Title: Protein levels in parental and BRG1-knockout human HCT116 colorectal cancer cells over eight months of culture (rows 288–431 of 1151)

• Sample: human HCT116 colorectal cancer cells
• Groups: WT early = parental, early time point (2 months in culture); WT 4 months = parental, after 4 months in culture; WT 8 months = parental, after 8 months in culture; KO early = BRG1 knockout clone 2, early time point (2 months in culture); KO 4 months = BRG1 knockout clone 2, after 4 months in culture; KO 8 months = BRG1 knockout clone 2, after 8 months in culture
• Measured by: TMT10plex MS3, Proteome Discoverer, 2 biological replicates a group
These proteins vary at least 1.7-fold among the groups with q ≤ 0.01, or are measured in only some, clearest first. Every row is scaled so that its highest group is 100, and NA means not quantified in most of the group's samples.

• P4HA2 (Prolyl 4-hydroxylase subunit alpha-2) | WT early = 70, WT 4 months = 61, WT 8 months = 43, KO early = 85, KO 4 months = 100, KO 8 months = 91
• ERAP1 (Endoplasmic reticulum aminopeptidase 1) | WT early = 44, WT 4 months = 47, WT 8 months = 38, KO early = 100, KO 4 months = 80, KO 8 months = 79
• SUGP2 (SURP and G-patch domain-containing protein 2) | WT early = 100, WT 4 months = 99, WT 8 months = 99, KO early = 64, KO 4 months = 54, KO 8 months = 45
• RIOX2 (Ribosomal oxygenase 2) | WT early = 86, WT 4 months = 92, WT 8 months = 100, KO early = 45, KO 4 months = 52, KO 8 months = 58
• PLEKHO2 (Pleckstrin homology domain-containing family O member 2) | WT early = 48, WT 4 months = 46, WT 8 months = 42, KO early = 97, KO 4 months = 90, KO 8 months = 100
• PRKAA2 (5'-AMP-activated protein kinase catalytic subunit alpha-2) | WT early = 46, WT 4 months = 44, WT 8 months = 37, KO early = 100, KO 4 months = 93, KO 8 months = 97
• DKK1 (Dickkopf-related protein 1) | WT early = 36, WT 4 months = 40, WT 8 months = 72, KO early = 93, KO 4 months = 88, KO 8 months = 100
• KIAA1671 (Uncharacterized protein KIAA1671) | WT early = 100, WT 4 months = 95, WT 8 months = 89, KO early = 47, KO 4 months = 49, KO 8 months = 47
• ASS1 (Argininosuccinate synthase) | WT early = 69, WT 4 months = 80, WT 8 months = 100, KO early = 62, KO 4 months = 46, KO 8 months = 37
• INPP4B (Inositol polyphosphate 4-phosphatase type II) | WT early = 29, WT 4 months = 25, WT 8 months = 21, KO early = 100, KO 4 months = 61, KO 8 months = 61
• TES (Testin) | WT early = 92, WT 4 months = 92, WT 8 months = 100, KO early = 44, KO 4 months = 63, KO 8 months = 87
• SYNJ1 (Synaptojanin-1) | WT early = 45, WT 4 months = 44, WT 8 months = 43, KO early = 88, KO 4 months = 100, KO 8 months = 92
• NAPG (Gamma-soluble NSF attachment protein) | WT early = 45, WT 4 months = 46, WT 8 months = 47, KO early = 52, KO 4 months = 81, KO 8 months = 100
• TNKS2 (Poly [ADP-ribose] polymerase tankyrase-2) | WT early = 39, WT 4 months = 52, WT 8 months = 78, KO early = 79, KO 4 months = 92, KO 8 months = 100
• SBF1 (Myotubularin-related protein 5) | WT early = 70, WT 4 months = 89, WT 8 months = 100, KO early = 59, KO 4 months = 54, KO 8 months = 43
• TP53BP1 (TP53-binding protein 1) | WT early = 62, WT 4 months = 54, WT 8 months = 44, KO early = 100, KO 4 months = 81, KO 8 months = 78
• DSC2 (Desmocollin-2) | WT early = 100, WT 4 months = 97, WT 8 months = 79, KO early = 34, KO 4 months = 61, KO 8 months = 60
• AIP (AH receptor-interacting protein) | WT early = 46, WT 4 months = 48, WT 8 months = 48, KO early = 100, KO 4 months = 85, KO 8 months = 90
• SLC25A24 (Mitochondrial adenyl nucleotide antiporter SLC25A24) | WT early = 51, WT 4 months = 49, WT 8 months = 46, KO early = 100, KO 4 months = 82, KO 8 months = 83
• PROSER2 (Proline and serine-rich protein 2) | WT early = 91, WT 4 months = 98, WT 8 months = 100, KO early = 45, KO 4 months = 58, KO 8 months = 60
• CYB5R2 (NADH-cytochrome b5 reductase 2) | WT early = 47, WT 4 months = 49, WT 8 months = 49, KO early = 100, KO 4 months = 80, KO 8 months = 99
• FUCA1 (Tissue alpha-L-fucosidase) | WT early = 54, WT 4 months = 51, WT 8 months = 44, KO early = 100, KO 4 months = 87, KO 8 months = 64
• UNC93B1 (Protein unc-93 homolog B1) | WT early = 100, WT 4 months = 93, WT 8 months = 93, KO early = 56, KO 4 months = 50, KO 8 months = 40
• TRIM21 (E3 ubiquitin-protein ligase TRIM21) | WT early = 47, WT 4 months = 48, WT 8 months = 48, KO early = 94, KO 4 months = 100, KO 8 months = 93
• KATNA1 (Katanin p60 ATPase-containing subunit A1) | WT early = 97, WT 4 months = 99, WT 8 months = 100, KO early = 53, KO 4 months = 51, KO 8 months = 40
• ZDHHC2 (Palmitoyltransferase ZDHHC2) | WT early = 21, WT 4 months = 29, WT 8 months = 23, KO early = 100, KO 4 months = 68, KO 8 months = 65
• IRF2BPL (Probable E3 ubiquitin-protein ligase IRF2BPL) | WT early = 56, WT 4 months = 52, WT 8 months = 43, KO early = 100, KO 4 months = 71, KO 8 months = 53
• HDHD2 (Haloacid dehalogenase-like hydrolase domain-containing protein 2) | WT early = 45, WT 4 months = 47, WT 8 months = 53, KO early = 73, KO 4 months = 82, KO 8 months = 100
• USP11 (Ubiquitin carboxyl-terminal hydrolase 11) | WT early = 45, WT 4 months = 50, WT 8 months = 62, KO early = 100, KO 4 months = 73, KO 8 months = 90
• SAMD4A (Protein Smaug homolog 1) | WT early = 31, WT 4 months = 31, WT 8 months = 17, KO early = 100, KO 4 months = 88, KO 8 months = 77
• NT5E (5'-nucleotidase) | WT early = 53, WT 4 months = 60, WT 8 months = 44, KO early = 100, KO 4 months = 70, KO 8 months = 61
• IDH2 (Isocitrate dehydrogenase [NADP], mitochondrial) | WT early = 43, WT 4 months = 46, WT 8 months = 51, KO early = 100, KO 4 months = 73, KO 8 months = 72
• ACOT9 (Acyl-coenzyme A thioesterase 9, mitochondrial) | WT early = 46, WT 4 months = 48, WT 8 months = 51, KO early = 100, KO 4 months = 86, KO 8 months = 74
• CYP51A1 (Lanosterol 14-alpha demethylase) | WT early = 85, WT 4 months = 89, WT 8 months = 100, KO early = 47, KO 4 months = 48, KO 8 months = 49
• GSDME (Gasdermin-E) | WT early = 35, WT 4 months = 37, WT 8 months = 31, KO early = 100, KO 4 months = 59, KO 8 months = 54
• ARRB1 (Beta-arrestin-1) | WT early = 43, WT 4 months = 42, WT 8 months = 49, KO early = 100, KO 4 months = 86, KO 8 months = 80
• FSD1 (Fibronectin type III and SPRY domain-containing protein 1) | WT early = 50, WT 4 months = 43, WT 8 months = 45, KO early = 95, KO 4 months = 79, KO 8 months = 100
• RTL8C (Retrotransposon Gag-like protein 8C) | WT early = 39, WT 4 months = 40, WT 8 months = 40, KO early = 78, KO 4 months = 100, KO 8 months = 67
• LPP (Lipoma-preferred partner) | WT early = 48, WT 4 months = 45, WT 8 months = 51, KO early = 100, KO 4 months = 76, KO 8 months = 62
• TFAP4 (Transcription factor AP-4) | WT early = 88, WT 4 months = 100, WT 8 months = 90, KO early = 40, KO 4 months = 43, KO 8 months = 52
• TXNL1 (Thioredoxin-like protein 1) | WT early = 49, WT 4 months = 49, WT 8 months = 46, KO early = 49, KO 4 months = 76, KO 8 months = 100
• ASCC3 (Activating signal cointegrator 1 complex subunit 3) | WT early = 97, WT 4 months = 97, WT 8 months = 100, KO early = 48, KO 4 months = 52, KO 8 months = 51
• CTSH (Pro-cathepsin H) | WT early = 63, WT 4 months = 49, WT 8 months = 39, KO early = 100, KO 4 months = 84, KO 8 months = 91
• MAOA (Amine oxidase [flavin-containing] A) | WT early = 41, WT 4 months = 45, WT 8 months = 44, KO early = 100, KO 4 months = 76, KO 8 months = 74
• SGPL1 (Sphingosine-1-phosphate lyase 1) | WT early = 52, WT 4 months = 53, WT 8 months = 47, KO early = 100, KO 4 months = 87, KO 8 months = 90
• GPT2 (Alanine aminotransferase 2) | WT early = 90, WT 4 months = 100, WT 8 months = 95, KO early = 68, KO 4 months = 46, KO 8 months = 48
• SMAD3 (Mothers against decapentaplegic homolog 3) | WT early = 100, WT 4 months = 96, WT 8 months = 78, KO early = 39, KO 4 months = 54, KO 8 months = 58
• GALNT7 (N-acetylgalactosaminyltransferase 7) | WT early = 100, WT 4 months = 92, WT 8 months = 73, KO early = 51, KO 4 months = 52, KO 8 months = 46
• CLU (Clusterin) | WT early = 55, WT 4 months = 53, WT 8 months = 40, KO early = 70, KO 4 months = 74, KO 8 months = 100
• ARID3A (AT-rich interactive domain-containing protein 3A) | WT early = 39, WT 4 months = 40, WT 8 months = 42, KO early = 75, KO 4 months = 100, KO 8 months = 96
• CDH3 (Cadherin-3) | WT early = 94, WT 4 months = 100, WT 8 months = 88, KO early = 43, KO 4 months = 55, KO 8 months = 39
• NSRP1 (Nuclear speckle splicing regulatory protein 1) | WT early = 98, WT 4 months = 100, WT 8 months = 92, KO early = 50, KO 4 months = 52, KO 8 months = 47
• FAR1 (Fatty acyl-CoA reductase 1) | WT early = 84, WT 4 months = 88, WT 8 months = 100, KO early = 41, KO 4 months = 54, KO 8 months = 64
• IKBKB (Inhibitor of nuclear factor kappa-B kinase subunit beta) | WT early = 64, WT 4 months = 58, WT 8 months = 37, KO early = 100, KO 4 months = 86, KO 8 months = 80
• LAMB1 (Laminin subunit beta-1) | WT early = 56, WT 4 months = 54, WT 8 months = 47, KO early = 100, KO 4 months = 94, KO 8 months = 84
• MTARC1 (Mitochondrial amidoxime-reducing component 1) | WT early = 88, WT 4 months = 94, WT 8 months = 100, KO early = 45, KO 4 months = 49, KO 8 months = 57
• GSTZ1 (Maleylacetoacetate isomerase) | WT early = 51, WT 4 months = 47, WT 8 months = 50, KO early = 100, KO 4 months = 96, KO 8 months = 91
• CLGN (Calmegin) | WT early = 35, WT 4 months = 48, WT 8 months = 58, KO early = 100, KO 4 months = 61, KO 8 months = 58
• GDF15 (Growth/differentiation factor 15) | WT early = 38, WT 4 months = 48, WT 8 months = 43, KO early = 93, KO 4 months = 100, KO 8 months = 91
• SPAG1 (Sperm-associated antigen 1) | WT early = 49, WT 4 months = 53, WT 8 months = 47, KO early = 63, KO 4 months = 87, KO 8 months = 100
• HMOX1 (Heme oxygenase 1) | WT early = 39, WT 4 months = 38, WT 8 months = 42, KO early = 57, KO 4 months = 63, KO 8 months = 100
• SERPINB9 (Serpin B9) | WT early = 48, WT 4 months = 50, WT 8 months = 50, KO early = 84, KO 4 months = 88, KO 8 months = 100
• PRKACB (cAMP-dependent protein kinase catalytic subunit beta) | WT early = 47, WT 4 months = 50, WT 8 months = 52, KO early = 89, KO 4 months = 93, KO 8 months = 100
• ARK2N (Protein ARK2N) | WT early = 47, WT 4 months = 47, WT 8 months = 48, KO early = 50, KO 4 months = 68, KO 8 months = 100
• LPIN2 (Phosphatidate phosphatase LPIN2) | WT early = 43, WT 4 months = 43, WT 8 months = 38, KO early = 72, KO 4 months = 88, KO 8 months = 100
• PALLD (Palladin) | WT early = 55, WT 4 months = 62, WT 8 months = 100, KO early = 46, KO 4 months = 82, KO 8 months = 72
• PTPN2 (Tyrosine-protein phosphatase non-receptor type 2) | WT early = 55, WT 4 months = 57, WT 8 months = 56, KO early = 45, KO 4 months = 70, KO 8 months = 100
• ME2 (NAD-dependent malic enzyme, mitochondrial) | WT early = 46, WT 4 months = 52, WT 8 months = 58, KO early = 60, KO 4 months = 77, KO 8 months = 100
• DDAH1 (N(G),N(G)-dimethylarginine dimethylaminohydrolase 1) | WT early = 49, WT 4 months = 48, WT 8 months = 48, KO early = 100, KO 4 months = 75, KO 8 months = 81
• CTNND1 (Catenin delta-1) | WT early = 100, WT 4 months = 95, WT 8 months = 94, KO early = 45, KO 4 months = 67, KO 8 months = 55
• DGKH (Diacylglycerol kinase eta) | WT early = 27, WT 4 months = 33, WT 8 months = 26, KO early = 100, KO 4 months = 71, KO 8 months = 71
• CYB5R1 (NADH-cytochrome b5 reductase 1) | WT early = 54, WT 4 months = 51, WT 8 months = 48, KO early = 100, KO 4 months = 89, KO 8 months = 88
• IGF2BP3 (Insulin-like growth factor 2 mRNA-binding protein 3) | WT early = 46, WT 4 months = 55, WT 8 months = 72, KO early = 100, KO 4 months = 77, KO 8 months = 53
• PDLIM3 (PDZ and LIM domain protein 3) | WT early = 43, WT 4 months = 50, WT 8 months = 59, KO early = 98, KO 4 months = 78, KO 8 months = 100
• DHCR7 (7-dehydrocholesterol reductase) | WT early = 90, WT 4 months = 87, WT 8 months = 100, KO early = 44, KO 4 months = 56, KO 8 months = 75
• NMI (N-myc-interactor) | WT early = 42, WT 4 months = 41, WT 8 months = 61, KO early = 80, KO 4 months = 84, KO 8 months = 100
• SLC7A5 (Large neutral amino acids transporter small subunit 1) | WT early = 92, WT 4 months = 100, WT 8 months = 84, KO early = 47, KO 4 months = 45, KO 8 months = 48
• SEC14L4 (SEC14-like protein 4) | WT early = 44, WT 4 months = 44, WT 8 months = 44, KO early = 100, KO 4 months = 77, KO 8 months = 73
• FAM114A1 (Protein NOXP20) | WT early = 49, WT 4 months = 47, WT 8 months = 47, KO early = 100, KO 4 months = 86, KO 8 months = 70
• MBP (Myelin basic protein) | WT early = 100, WT 4 months = 88, WT 8 months = 57, KO early = 39, KO 4 months = 63, KO 8 months = 66
• MYH10 (Myosin-10) | WT early = 48, WT 4 months = 49, WT 8 months = 54, KO early = 100, KO 4 months = 85, KO 8 months = 77
• CC2D1B (Coiled-coil and C2 domain-containing protein 1B) | WT early = 91, WT 4 months = 71, WT 8 months = 47, KO early = 91, KO 4 months = 100, KO 8 months = 95
• SLC3A2 (Amino acid transporter heavy chain SLC3A2) | WT early = 92, WT 4 months = 100, WT 8 months = 83, KO early = 51, KO 4 months = 47, KO 8 months = 50
• SLC17A5 (Sialin) | WT early = 52, WT 4 months = 46, WT 8 months = 46, KO early = 82, KO 4 months = 100, KO 8 months = 63
• ARPC1A (Actin-related protein 2/3 complex subunit 1A) | WT early = 100, WT 4 months = 95, WT 8 months = 87, KO early = 59, KO 4 months = 49, KO 8 months = 50
• POLR3G (DNA-directed RNA polymerase III subunit RPC7) | WT early = 79, WT 4 months = 88, WT 8 months = 100, KO early = 42, KO 4 months = 59, KO 8 months = 74
• RASSF3 (Ras association domain-containing protein 3) | WT early = 77, WT 4 months = 86, WT 8 months = 100, KO early = 37, KO 4 months = 43, KO 8 months = 55
• UCK2 (Uridine-cytidine kinase 2) | WT early = 88, WT 4 months = 94, WT 8 months = 100, KO early = 44, KO 4 months = 58, KO 8 months = 74
• HMGA2 (High mobility group protein HMGI-C) | WT early = 55, WT 4 months = 63, WT 8 months = 75, KO early = 100, KO 4 months = 70, KO 8 months = 46
• EPPK1 (Epiplakin) | WT early = 100, WT 4 months = 97, WT 8 months = 96, KO early = 47, KO 4 months = 83, KO 8 months = 76
• TBC1D10A (TBC1 domain family member 10A) | WT early = 51, WT 4 months = 50, WT 8 months = 49, KO early = 100, KO 4 months = 83, KO 8 months = 80
• SLC5A3 (Sodium/myo-inositol cotransporter) | WT early = 39, WT 4 months = 36, WT 8 months = 38, KO early = 100, KO 4 months = 75, KO 8 months = 77
• CUEDC1 (CUE domain-containing protein 1) | WT early = 68, WT 4 months = 64, WT 8 months = 37, KO early = 100, KO 4 months = 84, KO 8 months = 97
• GPX1 (Glutathione peroxidase 1) | WT early = 65, WT 4 months = 67, WT 8 months = 44, KO early = 100, KO 4 months = 56, KO 8 months = 40
• PKMYT1 (Membrane-associated tyrosine- and threonine-specific cdc2-inhibitory kinase) | WT early = 100, WT 4 months = 99, WT 8 months = 100, KO early = 48, KO 4 months = 66, KO 8 months = 71
• ALAD (Delta-aminolevulinic acid dehydratase) | WT early = 41, WT 4 months = 42, WT 8 months = 36, KO early = 100, KO 4 months = 80, KO 8 months = 73
• SMCHD1 (Structural maintenance of chromosomes flexible hinge domain-containing protein 1) | WT early = 50, WT 4 months = 50, WT 8 months = 50, KO early = 82, KO 4 months = 88, KO 8 months = 100
• DGLUCY (D-glutamate cyclase, mitochondrial) | WT early = 44, WT 4 months = 43, WT 8 months = 44, KO early = 100, KO 4 months = 58, KO 8 months = 49
• MAP2 (Microtubule-associated protein 2) | WT early = 55, WT 4 months = 48, WT 8 months = 41, KO early = 100, KO 4 months = 72, KO 8 months = 90
• ABAT (4-aminobutyrate aminotransferase, mitochondrial) | WT early = 35, WT 4 months = 40, WT 8 months = 37, KO early = 100, KO 4 months = 74, KO 8 months = 65
• ATP1B1 (Sodium/potassium-transporting ATPase subunit beta-1) | WT early = 87, WT 4 months = 75, WT 8 months = 46, KO early = 93, KO 4 months = 100, KO 8 months = 88
• TBC1D13 (TBC1 domain family member 13) | WT early = 34, WT 4 months = 30, WT 8 months = 38, KO early = 100, KO 4 months = 76, KO 8 months = 82
• NAGK (N-acetyl-D-glucosamine kinase) | WT early = 57, WT 4 months = 54, WT 8 months = 49, KO early = 100, KO 4 months = 97, KO 8 months = 85
• EPS8 (Epidermal growth factor receptor kinase substrate 8) | WT early = 98, WT 4 months = 100, WT 8 months = 90, KO early = 49, KO 4 months = 58, KO 8 months = 55
• GFPT2 (Glutamine--fructose-6-phosphate aminotransferase [isomerizing] 2) | WT early = 43, WT 4 months = 49, WT 8 months = 46, KO early = 100, KO 4 months = 81, KO 8 months = 81
• ADD3 (Gamma-adducin) | WT early = 51, WT 4 months = 51, WT 8 months = 52, KO early = 91, KO 4 months = 100, KO 8 months = 99
• TPPP (Tubulin polymerization-promoting protein) | WT early = 37, WT 4 months = 46, WT 8 months = 40, KO early = 100, KO 4 months = 68, KO 8 months = 67
• RABGAP1L (Rab GTPase-activating protein 1-like) | WT early = 44, WT 4 months = 43, WT 8 months = 43, KO early = 100, KO 4 months = 75, KO 8 months = 60
• PPFIBP1 (Liprin-beta-1) | WT early = 100, WT 4 months = 81, WT 8 months = 65, KO early = 47, KO 4 months = 58, KO 8 months = 55
• SPRY4 (Protein sprouty homolog 4) | WT early = 52, WT 4 months = 54, WT 8 months = 45, KO early = 100, KO 4 months = 74, KO 8 months = 58
• PIP4K2A (Phosphatidylinositol 5-phosphate 4-kinase type-2 alpha) | WT early = 46, WT 4 months = 46, WT 8 months = 50, KO early = 53, KO 4 months = 64, KO 8 months = 100
• POLR3E (DNA-directed RNA polymerase III subunit RPC5) | WT early = 90, WT 4 months = 94, WT 8 months = 100, KO early = 50, KO 4 months = 54, KO 8 months = 56
• DNAAF5 (Dynein axonemal assembly factor 5) | WT early = 95, WT 4 months = 100, WT 8 months = 100, KO early = 53, KO 4 months = 53, KO 8 months = 51
• EIF2B1 (Translation initiation factor eIF2B subunit alpha) | WT early = 66, WT 4 months = 81, WT 8 months = 100, KO early = 48, KO 4 months = 52, KO 8 months = 52
• MCCC2 (Methylcrotonoyl-CoA carboxylase beta chain, mitochondrial) | WT early = 46, WT 4 months = 46, WT 8 months = 45, KO early = 100, KO 4 months = 56, KO 8 months = 49
• CCNDBP1 (Cyclin-D1-binding protein 1) | WT early = 51, WT 4 months = 51, WT 8 months = 46, KO early = 59, KO 4 months = 94, KO 8 months = 100
• HLA-E (HLA class I histocompatibility antigen, alpha chain E) | WT early = 52, WT 4 months = 48, WT 8 months = 56, KO early = 77, KO 4 months = 87, KO 8 months = 100
• AP3S1 (AP-3 complex subunit sigma-1) | WT early = 77, WT 4 months = 83, WT 8 months = 100, KO early = 47, KO 4 months = 64, KO 8 months = 68
• KAT2A (Histone acetyltransferase KAT2A) | WT early = 89, WT 4 months = 87, WT 8 months = 100, KO early = 86, KO 4 months = 57, KO 8 months = 38
• SATB2 (DNA-binding protein SATB2) | WT early = 64, WT 4 months = 100, WT 8 months = 88, KO early = 34, KO 4 months = 43, KO 8 months = 40
• TMEM87B (Transmembrane protein 87B) | WT early = 55, WT 4 months = 49, WT 8 months = 38, KO early = 100, KO 4 months = 98, KO 8 months = 76
• STX3 (Syntaxin-3) | WT early = 55, WT 4 months = 55, WT 8 months = 46, KO early = 64, KO 4 months = 79, KO 8 months = 100
• GPSM1 (G-protein-signaling modulator 1) | WT early = 45, WT 4 months = 49, WT 8 months = 44, KO early = 100, KO 4 months = 82, KO 8 months = 74
• APOL2 (Apolipoprotein L2) | WT early = 44, WT 4 months = 41, WT 8 months = 33, KO early = 67, KO 4 months = 85, KO 8 months = 100
• MAPRE3 (Microtubule-associated protein RP/EB family member 3) | WT early = 53, WT 4 months = 54, WT 8 months = 48, KO early = 91, KO 4 months = 91, KO 8 months = 100
• C11orf54 (Ester hydrolase C11orf54) | WT early = 48, WT 4 months = 45, WT 8 months = 43, KO early = 100, KO 4 months = 81, KO 8 months = 80
• RAB12 (Ras-related protein Rab-12) | WT early = 55, WT 4 months = 54, WT 8 months = 48, KO early = 61, KO 4 months = 75, KO 8 months = 100
• UTRN (Utrophin) | WT early = 50, WT 4 months = 51, WT 8 months = 53, KO early = 100, KO 4 months = 77, KO 8 months = 83
• CTSB (Cathepsin B) | WT early = 54, WT 4 months = 49, WT 8 months = 42, KO early = 100, KO 4 months = 69, KO 8 months = 62
• CARHSP1 (Calcium-regulated heat-stable protein 1) | WT early = 55, WT 4 months = 48, WT 8 months = 51, KO early = 100, KO 4 months = 80, KO 8 months = 71
• CUL3 (Cullin-3) | WT early = 97, WT 4 months = 100, WT 8 months = 100, KO early = 70, KO 4 months = 73, KO 8 months = 49
• ACADVL (Very long-chain specific acyl-CoA dehydrogenase, mitochondrial) | WT early = 50, WT 4 months = 49, WT 8 months = 56, KO early = 100, KO 4 months = 79, KO 8 months = 74
• CNN2 (Calponin-2) | WT early = 52, WT 4 months = 52, WT 8 months = 51, KO early = 75, KO 4 months = 91, KO 8 months = 100
• FAM241B (Protein FAM241B) | WT early = 58, WT 4 months = 53, WT 8 months = 41, KO early = 51, KO 4 months = 79, KO 8 months = 100
• SLC25A29 (Mitochondrial basic amino acids transporter) | WT early = 51, WT 4 months = 48, WT 8 months = 45, KO early = 100, KO 4 months = 75, KO 8 months = 66
• SMARCA2 (SWI/SNF-related matrix-associated actin-dependent regulator of chromatin subfamily A member 2) | WT early = 55, WT 4 months = 52, WT 8 months = 43, KO early = 89, KO 4 months = 100, KO 8 months = 86
• STAT2 (Signal transducer and activator of transcription 2) | WT early = 55, WT 4 months = 48, WT 8 months = 53, KO early = 99, KO 4 months = 100, KO 8 months = 95
• NLE1 (Notchless protein homolog 1) | WT early = 87, WT 4 months = 93, WT 8 months = 100, KO early = 49, KO 4 months = 55, KO 8 months = 61
• STAT1 (Signal transducer and activator of transcription 1-alpha/beta) | WT early = 51, WT 4 months = 49, WT 8 months = 51, KO early = 100, KO 4 months = 94, KO 8 months = 99
• ACSF2 (Medium-chain acyl-CoA ligase ACSF2, mitochondrial) | WT early = 40, WT 4 months = 42, WT 8 months = 45, KO early = 100, KO 4 months = 54, KO 8 months = 47
• PLAUR (Urokinase plasminogen activator surface receptor) | WT early = 33, WT 4 months = 37, WT 8 months = 36, KO early = 100, KO 4 months = 54, KO 8 months = 37
• ACAD11 (Acyl-CoA dehydrogenase family member 11) | WT early = 60, WT 4 months = 74, WT 8 months = 100, KO early = 77, KO 4 months = 54, KO 8 months = 46
• FAM111A (Serine protease FAM111A) | WT early = 52, WT 4 months = 49, WT 8 months = 49, KO early = 92, KO 4 months = 100, KO 8 months = 99
• PTPN12 (Tyrosine-protein phosphatase non-receptor type 12) | WT early = 52, WT 4 months = 53, WT 8 months = 49, KO early = 100, KO 4 months = 76, KO 8 months = 67